## Plasma lipid profile of rats fed waxy, high-amylose and whole-grain starch diets

Rats were fed one of four diets that differed in their starch or flour source, and their blood plasma was analysed by reversed-phase lipidomics in positive ion mode. The control diet used waxy maize starch, which is pure amylopectin and easily digested. The comparison diets used high-amylose maize starch, which partly resists digestion in the small intestine and is fermented by colonic bacteria to short-chain fatty acids, whole-grain waxy flour, or whole-grain high-amylose flour. The study was designed to ask how starch type and whole grain alter host and microbial metabolism.

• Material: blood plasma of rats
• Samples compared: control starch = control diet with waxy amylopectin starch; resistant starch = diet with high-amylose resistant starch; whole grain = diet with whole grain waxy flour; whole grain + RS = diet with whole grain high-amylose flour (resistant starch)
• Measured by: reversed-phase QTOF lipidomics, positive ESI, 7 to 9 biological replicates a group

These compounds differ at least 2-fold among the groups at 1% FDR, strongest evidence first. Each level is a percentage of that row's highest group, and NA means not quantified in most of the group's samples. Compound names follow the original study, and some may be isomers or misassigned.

| molecule | control starch | resistant starch | whole grain | whole grain + RS |
| --- | --- | --- | --- | --- |
| TG 50:2 | 100 | 33 | 74 | 53 |
| TG 46:1 | 100 | 34 | 57 | 47 |
| TG 50:3 | 100 | 32 | 84 | 67 |
| TG 50:1 | 100 | 36 | 73 | 54 |
| TG 48:3 | 100 | 35 | 78 | 66 |
| DG 36:3 | 100 | 36 | 95 | 75 |
| TG 56:8 | 79 | 36 | 100 | 80 |
| LPC 22:5 | 100 | 69 | 66 | 41 |
| TG 50:4 | 100 | 38 | 86 | 81 |
| TG 56:3 | 100 | 39 | 96 | 67 |
| CE 18:2 | 50 | 100 | 66 | 72 |

Most of the varying rows are triacylglycerols (46 to 56 carbons) and DG 36:3, and each is lowest in the high-amylose starch group, at roughly a third to a half of the control level. This fits the known lipid-lowering effect of fermentable resistant starch. Cholesteryl linoleate (CE 18:2) goes the other way and is highest with resistant starch, while LPC 22:5 is lowest with whole-grain high-amylose flour. Plasma triacylglycerols depend strongly on recent feeding, and the fasting state at blood collection is not stated.